== Proteome of three Saccharomyces cerevisiae strains grown anaerobically at 12, 30 and 39 °C ==

Three baker's yeast strains were grown in anaerobic, glucose-limited chemostats at a sub-optimal (12 °C), optimal (30 °C) and supra-optimal (39 °C) temperature: the wine strain ADY5, the laboratory reference strain CEN.PK113-7D and the bioethanol strain Ethanol Red. Because a chemostat holds the specific growth rate fixed, differences between temperatures are not simply due to faster or slower growth. Whole-cell protein extracts were quantified by label-free data-independent (SWATH) mass spectrometry.

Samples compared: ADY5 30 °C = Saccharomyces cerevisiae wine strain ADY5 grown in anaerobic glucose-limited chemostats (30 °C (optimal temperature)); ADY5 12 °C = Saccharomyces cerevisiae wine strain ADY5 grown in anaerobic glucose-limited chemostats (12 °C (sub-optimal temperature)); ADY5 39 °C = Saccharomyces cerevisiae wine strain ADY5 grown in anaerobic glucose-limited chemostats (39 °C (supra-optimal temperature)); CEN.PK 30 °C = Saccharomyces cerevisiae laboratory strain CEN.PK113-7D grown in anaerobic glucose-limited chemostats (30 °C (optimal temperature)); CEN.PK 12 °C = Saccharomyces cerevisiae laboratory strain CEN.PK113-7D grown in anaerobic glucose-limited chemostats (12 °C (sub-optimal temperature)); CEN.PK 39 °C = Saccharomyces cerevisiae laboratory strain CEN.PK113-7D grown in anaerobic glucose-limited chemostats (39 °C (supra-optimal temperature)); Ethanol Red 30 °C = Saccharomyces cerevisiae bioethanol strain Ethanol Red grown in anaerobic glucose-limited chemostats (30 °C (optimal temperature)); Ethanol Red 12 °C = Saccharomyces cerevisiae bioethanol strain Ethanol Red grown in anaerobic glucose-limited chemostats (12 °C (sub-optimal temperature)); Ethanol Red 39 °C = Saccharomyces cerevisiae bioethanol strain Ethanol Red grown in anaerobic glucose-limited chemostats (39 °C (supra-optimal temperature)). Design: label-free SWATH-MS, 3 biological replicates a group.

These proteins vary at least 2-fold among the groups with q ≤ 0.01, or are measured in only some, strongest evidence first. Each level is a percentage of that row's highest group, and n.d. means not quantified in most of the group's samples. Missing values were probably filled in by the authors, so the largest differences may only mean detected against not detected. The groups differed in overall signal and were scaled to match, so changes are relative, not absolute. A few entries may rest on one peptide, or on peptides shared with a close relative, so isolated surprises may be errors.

gene	ADY5 30 °C	ADY5 12 °C	ADY5 39 °C	CEN.PK 30 °C	CEN.PK 12 °C	CEN.PK 39 °C	Ethanol Red 30 °C	Ethanol Red 12 °C	Ethanol Red 39 °C
MAN2	100	4	5	<1	<1	<1	<1	<1	<1
YNR071C	100	4	1	<1	<1	<1	22	<1	5
REE1	18	19	1	100	12	17	<1	2	1
ECM4	94	32	33	100	27	8	1	2	2
SUC4	8	7	4	7	<1	2	76	37	100
ATP7	39	31	20	45	14	2	100	33	31
IMD2	23	68	10	17	100	6	4	11	4
HSP82	10	4	48	58	11	100	8	12	51
DCS2	79	12	58	100	2	18	63	21	61
TY1B-NL2	2	6	5	100	45	60	9	7	4
YHB1	100	25	3	65	58	6	9	3	2
YNL134C	91	65	100	7	8	5	48	45	61
HSP78	20	7	70	35	6	100	18	7	37
POX1	100	63	21	69	4	9	66	91	41
MIS1	<1	5	<1	1	24	1	2	100	2
MAL12	3	10	17	100	2	11	2	13	2
YGR201C	43	3	24	71	10	4	75	100	38
WTM1	20	12	32	52	7	14	100	29	80
BNA1	13	12	8	100	18	18	18	13	5
SDH1	74	26	55	48	7	11	71	40	100
PDC5	2	100	56	6	17	5	1	2	1
OLE1	7	20	7	5	42	4	4	100	12
GAD1	44	7	100	13	3	8	24	37	67
RDL1	100	47	38	48	13	7	46	7	2
RGI1	19	7	22	100	1	4	8	18	29
LAP2	23	22	16	70	5	13	73	94	100
PGM2	100	41	72	71	7	12	46	51	69
ATP4	66	22	18	53	26	4	100	23	32
HSP60	26	12	99	34	13	100	28	14	61
YNR034W-A	46	25	51	55	2	8	100	47	54
MHT1	15	11	6	100	9	7	11	10	8
IMA1	1	7	22	100	2	6	15	10	6
INO1	15	60	11	38	36	39	3	100	8
RDI1	23	9	24	100	7	22	29	12	24
GDH3	38	8	3	6	37	2	100	8	32
GLO1	72	14	32	100	6	4	47	38	69
AGX1	41	10	13	38	4	4	38	86	100
HXT6	28	57	56	100	6	42	4	16	12
YDL124W	39	12	35	100	21	29	35	6	16
DLD1	100	15	86	22	9	6	71	11	90
HPT1	51	21	16	100	23	14	82	11	23
HXK1	55	53	54	100	12	26	52	28	60
PRX1	19	16	59	24	13	23	78	31	100
NPT1	21	18	14	100	16	18	16	14	11
YDR391C	64	51	9	100	24	5	69	77	25
NNR2	23	8	40	17	5	15	32	31	100
GCV3	49	39	26	73	18	5	100	48	26
AAH1	2	37	3	12	100	3	6	15	2
ANB1	46	43	32	100	32	10	72	30	27
MPM1	33	9	86	68	7	78	56	6	100
AMS1	32	8	55	29	3	8	20	53	100
SOD1	52	45	31	78	34	4	87	100	26
AVL9	50	92	42	100	87	67	5	3	4
DBP2	7	45	7	10	100	18	16	28	12
GDB1	53	21	37	37	8	11	42	74	100
CAT2	81	28	50	28	5	10	100	36	51
GLC3	48	45	48	91	8	10	46	100	35
CPR6	21	17	73	36	11	100	35	22	78
MXR1	52	34	23	100	33	28	34	7	19
PNC1	100	35	84	91	10	66	40	18	45
RNR2	13	11	24	41	6	7	28	67	100
HSP104	58	11	59	62	15	100	34	19	52
ALD4	95	23	57	19	14	12	100	29	39
SIS1	8	22	91	37	49	100	32	31	57
BDH1	100	9	17	54	5	19	98	6	99
GDH1	80	83	16	24	35	16	44	100	24
ALD6	16	35	26	24	100	19	19	43	10
GND2	100	5	46	26	5	11	50	61	45
UTR4	100	23	24	70	7	21	74	15	21
ARF2	34	8	12	100	3	5	11	43	41
RPS21B	51	55	9	14	100	15	98	3	2
SER2	21	19	13	100	12	22	18	42	5
PRS2	40	10	98	42	10	36	33	22	100
ADH6	26	17	12	100	17	26	31	25	19
SOD2	16	8	20	31	7	12	24	25	100
ALD3	100	3	5	4	3	4	57	5	5
ARG8	28	11	29	35	18	12	100	16	23
TSL1	40	9	100	12	7	32	29	23	97
OM45	41	9	41	23	7	12	71	34	100
GSY1	32	64	22	13	12	11	17	100	31
URA1	63	49	31	100	41	48	33	4	27
LIA1	55	37	17	100	31	12	42	60	14
SNZ1	8	25	8	6	21	7	100	58	8
SDH3	24	9	17	28	2	4	25	57	100
MET5	27	41	12	22	100	28	28	27	18
CYS4	99	86	65	72	100	97	29	14	20
GPM2	31	24	79	100	8	46	31	27	78
EXG1	15	21	28	14	26	6	12	100	38
TDH2	31	77	12	21	100	11	31	96	17
PET18	7	30	7	43	28	7	26	100	19
GPP1	41	76	25	100	80	50	15	21	21
GPH1	50	35	29	19	17	11	47	100	30
DED1	23	59	29	14	100	36	22	57	27
SVF1	8	56	21	57	100	41	37	50	31
YMR027W	22	18	15	100	9	15	26	27	33
COX6	64	15	14	30	11	8	100	5	7
ZPR1	10	17	29	100	22	28	15	31	25
SEC13	19	11	14	100	7	9	11	13	12
CIT1	67	25	34	38	8	41	77	18	100
ACH1	16	17	21	31	14	39	100	18	76
RPS21A	36	59	6	7	100	11	77	4	14
YDJ1	17	23	47	23	48	100	20	29	48
YPL067C	5	10	20	100	4	34	14	17	24
ARG1	32	18	14	32	29	26	100	21	22
SSA3	80	4	45	79	7	46	61	58	100
GUT2	100	7	46	24	8	10	40	7	83
YPR010C-A	40	20	8	66	11	12	100	35	29
ARC40	23	6	51	46	7	23	23	63	100
ERG20	37	71	20	44	49	31	16	100	13
AHA1	24	3	71	26	8	100	21	13	34
SHM2	59	100	23	23	89	22	47	32	26
SAR1	26	19	23	100	21	31	20	12	13
SPT16	22	34	42	49	64	100	31	2	31
ADE1	65	47	28	100	31	22	33	29	15
TRX1	100	66	9	33	25	17	56	44	7
HSP31	51	8	43	64	7	5	100	6	7
CPA2	60	50	10	26	53	49	100	26	22
NPC2	30	16	17	33	29	5	100	57	27
FPR1	99	58	15	52	4	6	100	39	15
SOL3	73	26	39	100	9	17	24	17	7
TRM2	5	18	7	92	100	76	88	58	72
HMF1	100	59	32	42	19	20	63	10	7
EMI2	71	42	91	49	16	34	48	55	100
FRD1	51	33	28	100	23	19	50	15	18
HBN1	37	32	63	64	17	100	44	3	72
SHM1	66	53	78	56	100	49	95	11	18
BAT2	30	11	20	100	8	13	46	9	54
MAE1	53	45	44	63	100	19	26	15	20
YML079W	50	56	33	100	44	14	71	28	13
PYC1	99	26	28	57	18	15	56	44	100
SSE2	40	14	65	51	18	99	51	28	100
CCT8	23	42	28	9	100	60	17	5	17
GPP2	22	65	27	100	75	47	16	19	23
ACS2	15	61	25	15	100	40	17	39	28
ACB1	16	16	10	9	7	7	12	100	29
ADH3	100	25	72	46	19	97	83	15	67
HSP10	31	16	39	100	10	29	40	19	34
YJL068C	37	24	53	100	12	45	59	22	56
URA5	35	24	17	100	12	14	23	46	37
URA3	48	94	42	54	57	16	100	77	61
COF1	31	22	36	100	16	10	56	36	26
SEC53	28	41	31	30	38	12	27	100	48
HIS2	13	13	28	52	14	7	72	100	32
SSE1	31	33	38	29	45	100	16	17	20
GLK1	72	39	69	48	17	35	80	38	100
SFA1	47	35	51	24	13	18	44	66	100
HEM13	51	50	17	90	41	14	66	100	43
PRD1	14	29	7	100	21	6	39	33	8
POR1	80	27	70	38	12	43	100	23	55
RPE1	33	30	13	100	22	25	43	15	11
RPS6B	30	58	56	15	100	56	46	88	32
ATP20	38	51	21	51	35	6	100	52	52
SSA2	37	52	38	14	100	95	18	16	7
URA4	17	27	12	100	47	17	35	62	34
NIP7	31	37	43	63	100	41	38	4	86
RPS14B	57	100	58	13	84	81	49	42	25
YCP4	66	39	54	67	15	26	67	47	100
GBP2	7	27	37	36	100	34	41	73	40
ASN1	14	15	7	100	33	19	49	19	24
AIM2	14	18	66	100	7	44	42	8	88
HXK2	14	60	24	55	48	30	79	100	63
YEF3	19	51	26	22	100	28	18	42	44
GRE3	65	26	71	40	14	76	42	17	100
AHP1	28	31	11	64	26	17	72	100	53
TIM44	23	21	43	28	32	100	34	18	29
CCS1	21	36	24	100	46	24	89	8	30
ARA1	46	30	78	100	19	53	48	31	45
ATP1	85	34	36	73	20	26	100	68	82
YHR138C	34	53	23	60	64	7	100	38	47
HNT1	24	17	44	100	11	19	46	26	31
VPS1	29	26	97	41	34	77	20	24	100
IML2	15	31	73	14	34	100	16	22	56
YCR090C	68	23	41	100	9	38	40	32	25
PDH1	75	64	83	26	12	98	100	29	23
OYE2	20	19	24	100	25	18	26	21	35
YMR099C	60	45	28	100	26	40	28	15	15
UGA1	100	40	55	43	26	19	77	13	73
LYS9	25	47	19	43	48	15	28	100	30
ARG3	52	23	36	100	19	18	76	30	12
ARF1	29	15	10	100	8	8	10	82	23
GOR1	100	18	20	18	8	22	60	11	27
NNR1	65	33	73	37	14	34	100	27	68
IDH2	54	31	64	34	14	66	40	55	100
PCS60	12	7	17	9	12	28	17	56	100
FUR1	16	32	63	79	55	53	22	40	100
ZUO1	18	38	39	34	80	62	27	55	100
PTC2	24	45	33	34	65	16	54	100	59
DSE4	8	5	8	31	6	16	10	100	38
GLO2	23	22	53	100	13	21	71	61	63
PMA1	32	40	37	71	100	57	10	90	28
RPL24B	14	100	56	24	96	74	71	93	41
NQM1	100	14	29	20	7	9	66	41	44
FAS2	28	49	31	30	100	34	21	67	24
SFM1	49	38	24	100	34	37	27	14	15
LYS1	19	57	21	11	100	52	24	20	20
STI1	22	15	51	12	19	100	15	10	14
ERG2	11	13	6	24	17	12	8	100	20
KAR2	28	55	82	19	51	100	24	34	34
HRI1	11	19	15	100	24	16	14	78	20
FRA1	27	27	46	37	18	66	32	34	100
YER156C	33	100	18	36	75	30	26	69	29
GUK1	100	56	21	43	44	35	59	17	9
SAM1	35	35	18	100	100	44	48	74	52
BNA5	20	19	22	100	21	33	34	29	22
RPS7B	37	74	56	18	100	55	74	49	41
NUM1	9	15	6	43	100	38	18	35	19
RPL38	36	100	52	12	94	70	58	59	29
SXM1	16	15	54	72	26	53	53	76	100
CAR2	87	37	85	49	22	33	51	50	100
PDI1	53	68	100	35	94	70	24	65	39
GDH2	95	64	9	100	72	89	21	14	33
MET10	26	53	18	31	100	28	21	35	14
RAS2	100	33	45	65	20	37	31	15	17
HSC82	27	32	54	100	69	86	16	66	72
TPS1	41	33	100	35	25	50	44	63	92
FPR2	32	55	49	46	26	7	20	100	15
RIM1	91	73	73	100	89	15	83	58	62
RPN11	44	47	52	40	91	100	46	12	52
FAS1	27	54	32	32	100	33	19	72	22
ADE8	100	22	23	77	17	10	42	13	21
APE1	17	20	72	50	20	58	15	51	100
URA6	46	46	34	100	34	65	39	24	19
LSC1	84	25	78	83	25	30	100	50	75
DCS1	46	28	49	100	17	38	57	47	68
RPS24B	64	65	76	12	68	100	50	31	28
SCW4	77	30	28	28	25	21	71	100	31
ILV6	63	27	100	43	37	45	85	38	89
ERG25	17	30	12	22	63	10	27	100	39
YJR096W	74	31	100	65	9	58	55	60	38
ATP5	84	32	33	15	19	8	100	9	11
ACO1	69	37	28	27	23	48	100	39	56
NIF3	19	14	47	24	16	43	14	54	100
BRX1	11	48	45	48	73	40	29	100	90
RGI2	78	17	72	9	26	13	100	37	76
RFS1	72	92	100	18	15	8	34	96	16
RIB5	28	8	62	100	18	57	20	29	14
PAA1	100	72	40	54	56	44	52	18	10
CMK1	41	29	51	100	24	15	20	33	37
SSD1	45	35	45	27	44	100	43	8	39
SAH1	27	65	18	40	63	32	14	100	33
MET6	46	76	27	26	100	33	40	30	16
RPL32	31	74	48	14	100	44	51	32	12
RPL18B	19	33	19	19	49	21	13	100	24
RPL10	23	42	37	16	100	28	37	57	36
ECM15	41	21	37	100	21	15	87	48	22
YDL086W	20	20	21	81	25	23	28	100	93
PDC1	69	65	18	26	100	40	42	45	38
SER3	47	90	17	16	100	27	35	47	12
FMP52	79	47	95	51	85	100	27	12	21
CYB2	72	13	100	22	14	12	95	26	43
RIP1	88	54	24	100	52	14	39	16	13
NUG1	58	56	68	13	100	75	32	42	47
TDH1	18	12	84	24	37	29	100	18	46
KTR1	18	36	20	23	25	13	17	100	40
CDC3	47	22	86	26	37	100	28	42	51
DOG2	74	43	32	79	15	45	100	20	22
DOA1	27	29	23	87	26	27	23	100	34
BMH2	59	38	50	100	13	31	71	57	55
NOP56	30	44	70	51	100	46	22	89	97
ARC19	74	49	100	14	25	83	34	9	45
LPD1	92	31	66	42	23	53	100	44	80
TMA19	100	42	47	94	40	47	54	23	15
GGC1	24	40	16	54	66	31	100	83	74
RNR4	33	32	31	78	33	22	100	45	96
STO1	22	23	24	86	15	15	42	100	94
ERG13	40	71	45	39	100	65	24	75	41
MRPS18	63	100	52	49	40	14	76	81	25
LSP1	82	34	100	30	21	17	59	33	48
EMC2	56	26	41	51	12	37	20	100	49
QCR2	55	16	64	21	13	38	100	14	45
URA2	25	38	29	36	100	56	16	40	52
LAP3	45	37	45	52	17	19	43	94	100
RTC3	100	36	31	94	18	15	100	54	32
ALD5	32	18	50	17	23	13	100	15	18
NOP58	49	63	52	43	100	40	22	56	50
UGP1	90	29	100	15	20	65	44	14	18
ARG5,6	35	34	41	27	33	33	100	43	47
ATX1	25	14	34	43	13	54	100	21	68
BMH1	30	19	26	100	12	20	22	25	22
ATP2	90	27	45	53	22	26	100	37	55
IDH1	67	51	62	18	27	100	64	23	43
BIO2	32	47	38	16	60	14	100	31	19
PST2	48	37	35	51	16	24	43	100	62
MDH1	66	40	84	20	13	27	100	17	21
RPL3	22	24	22	22	38	18	14	100	37
SEC14	64	45	29	100	28	31	33	19	17
RPS22B	39	61	57	22	100	65	62	59	46
RPS0B	25	64	45	18	100	44	54	49	25
RPS8B	39	67	47	25	100	43	43	90	34
PUB1	41	55	61	13	100	74	42	50	43
QRI1	100	79	79	43	70	95	86	87	13
CYS3	52	60	54	30	98	100	35	15	15
SWD2	35	22	29	100	22	41	27	19	33
RPP0	48	58	49	17	100	51	44	28	18
MET3	46	32	17	45	100	60	58	26	97
YPT52	93	42	100	35	36	89	42	19	18
EGD2	65	60	29	100	58	20	66	56	29
ERG6	31	52	22	34	74	33	33	100	42
CCT2	43	50	61	13	100	89	41	15	25
NAS6	81	52	41	100	13	20	49	28	28
LYS12	29	40	31	100	33	25	39	34	28
RPT2	23	37	39	21	90	100	35	19	45
GAS5	50	55	100	25	53	25	44	67	81
DLD3	25	63	27	39	99	100	35	33	19
RPL14B	22	52	31	16	100	43	47	74	48
GTT1	91	23	41	50	20	14	63	100	43
LEU4	100	57	48	26	83	64	64	16	37
NEW1	26	59	39	24	100	66	26	47	17
RPS4B	23	37	23	30	60	25	23	100	39
BNA3	25	39	21	100	35	75	18	87	41
PNP1	49	34	30	100	28	55	43	22	13
ERG11	25	53	22	26	65	28	14	100	34
PMI40	69	100	51	78	61	73	42	30	21
EFM5	60	39	49	100	39	58	27	13	36
RPS16B	50	64	53	14	100	63	50	51	27
ADH2	100	36	45	17	20	20	66	16	60
EIS1	98	43	79	36	30	37	100	21	78
PIL1	95	21	100	30	17	34	52	25	66
FPR3	23	25	100	19	37	33	32	17	37
RPL15A	19	34	14	24	74	15	20	100	32
RPS5	48	57	60	27	100	69	64	56	49
RCK2	31	44	26	24	37	21	37	100	42
UGA2	32	30	100	53	21	65	36	45	74
RPS2	29	49	48	16	100	41	48	44	34
COR1	85	20	59	25	15	42	100	16	29
RPL1B	24	41	22	20	61	39	19	100	38
TRX2	100	42	55	37	20	27	68	85	46
MET22	28	51	25	100	43	26	34	52	30
DBP3	29	54	52	18	100	41	16	23	24
CIT2	58	36	57	26	23	100	37	17	42
VPS29	42	60	100	60	91	96	34	15	38
ADE2	73	91	87	24	100	81	47	28	33
RPL31B	50	100	87	23	92	97	87	66	55
FAA4	28	21	41	36	35	43	51	57	100
RPS17B	78	100	76	21	90	77	78	69	39
VMA3	27	21	41	23	23	25	26	81	100
CBF5	16	37	21	39	67	18	18	100	52
RPS19B	33	100	44	21	89	40	77	64	36
RPL7A	27	66	24	33	86	54	39	100	49
CPR3	100	61	19	37	33	18	92	37	28
YMR196W	66	44	87	56	19	30	73	100	69
MRT4	22	64	38	24	100	47	31	40	44
RPS3	44	57	48	23	100	48	52	78	52
RQC2	18	34	26	46	100	79	19	71	69
RIX1	22	60	35	30	91	43	24	67	100
THS1	27	27	29	47	22	25	27	95	100
ERG10	71	100	69	18	40	56	61	41	24
YBL036C	20	59	27	100	39	63	22	27	25
ARO8	65	59	36	100	50	66	48	43	26
SSA1	63	29	73	27	22	100	46	17	22
RPP1B	23	62	34	48	100	23	42	58	74
CCT4	28	46	48	34	100	71	23	37	45
LEU2	50	62	46	100	58	69	57	25	23
CCT3	43	44	63	47	95	69	24	100	89
BCY1	92	51	87	45	27	100	80	35	65
HRB1	30	32	100	28	26	46	46	25	89
ERV25	39	34	92	38	28	28	27	100	82
SSB1	87	100	40	37	99	37	50	72	35
MIR1	59	26	28	50	24	27	75	100	93
TPI1	33	36	26	60	40	18	39	100	56
CCT6	35	43	50	39	100	63	19	33	20
PET9	38	28	31	35	22	19	52	100	77
APT1	52	41	30	100	36	25	61	32	31
MET17	81	62	32	100	44	55	59	39	62
RSC6	51	84	25	28	74	100	85	28	19
NPL3	25	30	36	32	58	59	24	100	50
RPL27A	22	62	39	20	76	51	48	100	30
RBK1	20	65	38	100	24	25	38	42	57
RPL30	58	57	50	23	100	43	41	57	35
GFA1	26	32	57	38	33	56	30	30	100
RPS20	34	74	53	20	100	64	71	77	53
HEM15	55	70	40	23	100	33	100	71	68
RIB3	37	47	51	100	67	22	88	65	25
ARG4	51	45	30	40	28	26	79	100	83
RPL21A	22	53	32	20	76	33	31	100	46
VMA2	31	43	35	27	100	47	39	40	23
SLA2	29	32	55	81	23	40	39	100	100
ILV3	43	32	33	68	31	23	42	100	41
ADE17	100	85	52	35	75	33	60	53	46
RPL43B	49	70	100	21	88	59	87	84	68
RPL5	38	63	53	29	100	58	41	90	46
RPT3	35	52	60	36	83	100	48	24	40
ADE3	46	69	45	46	100	86	45	41	34
PRB1	37	41	56	55	27	22	56	70	100
CDC19	82	82	46	29	100	68	55	74	65
TIF6	100	91	27	87	93	32	68	58	26
ADO1	63	79	30	100	71	41	55	68	27
ARP2	31	27	71	46	26	44	32	55	100
MAM33	32	48	100	52	66	90	31	48	60
RPS12	69	66	56	39	100	50	62	27	27
THR4	44	49	54	100	30	33	46	44	47
GUA1	100	72	36	30	97	34	82	46	37
PRT1	25	62	40	31	100	53	35	48	48
RPL8B	24	46	35	32	92	34	51	100	51
PDX3	25	46	43	54	45	46	62	91	100
RPL19B	32	72	51	37	68	31	62	100	61
ARO4	31	71	47	58	78	42	100	86	53
FBA1	100	74	49	26	88	35	54	39	31
ENO1	92	100	71	58	56	31	64	43	53
RPL20B	48	78	55	28	77	70	36	100	41
NOP1	30	43	48	38	100	33	36	65	55
PGI1	34	52	65	100	37	46	63	80	76
ILV5	68	40	48	59	32	33	100	72	61
SAM2	58	100	35	70	83	42	36	63	34
VPS21	100	53	74	88	35	97	46	91	43
ACO2	66	70	34	45	100	54	63	39	62
SER1	71	76	30	76	89	100	69	31	62
SUP45	84	51	39	34	61	100	28	32	35
ECM14	34	30	41	52	31	55	63	100	77
SSB2	91	86	50	39	77	39	80	100	71
ADH1	100	54	50	55	45	36	54	42	47
RPS7A	36	45	49	36	79	52	49	100	78
SCP160	39	59	89	40	53	72	34	100	50
HOM6	68	66	37	100	41	60	45	45	44
PDA1	92	40	100	63	35	66	84	56	90
ASC1	54	63	31	94	91	43	74	100	57
APE2	44	43	99	57	33	54	40	100	95
KRS1	43	82	38	39	100	65	70	62	46
YRB1	67	47	70	65	34	73	70	57	100
DPM1	61	68	37	81	45	31	56	100	95
HOM2	79	70	57	39	90	100	98	42	42
TIF1	81	90	48	64	100	53	41	47	33
PRO3	95	87	53	34	55	40	74	100	53
PAB1	56	58	70	34	100	71	57	49	52
ACT1	51	45	53	100	33	36	49	57	59
MET14	38	48	45	94	83	78	68	68	100
DUG1	100	53	43	88	44	65	100	73	57
RLI1	35	60	66	39	96	95	55	87	100
MRP8	64	38	88	100	41	62	65	51	73
IMD3	67	47	72	45	61	41	100	46	62
RPS1A	52	59	38	40	78	71	47	100	46
TSA1	71	41	60	75	42	39	41	100	87
YPT32	100	57	57	51	63	69	40	94	44
EFT1	71	67	49	46	75	45	55	100	62
TEF1	55	59	100	39	66	76	76	53	85
SSZ1	51	58	80	46	100	72	56	79	75
ACC1	54	57	44	49	100	46	51	84	81
HIS4	68	50	54	66	61	100	61	52	45
ILV1	71	56	78	51	99	95	80	44	100
ADE57	81	86	57	49	100	54	47	51	48

The chaperones HSP82, HSP78 and HSP60 reach their highest levels at 39 °C in CEN.PK and are also raised at 39 °C in the two industrial strains, while the fatty-acid desaturase OLE1 rises at 12 °C in every strain, most strongly in Ethanol Red. Several rows are largely confined to one strain, such as MAN2 and YNR071C in ADY5, MAL12 in CEN.PK and the invertase SUC4 in Ethanol Red. This confinement most likely reflects differences in gene content or expression between the strains, though MAN2 and YNR071C in ADY5 and MAL12 in CEN.PK are also much lower at 12 °C than at 30 °C.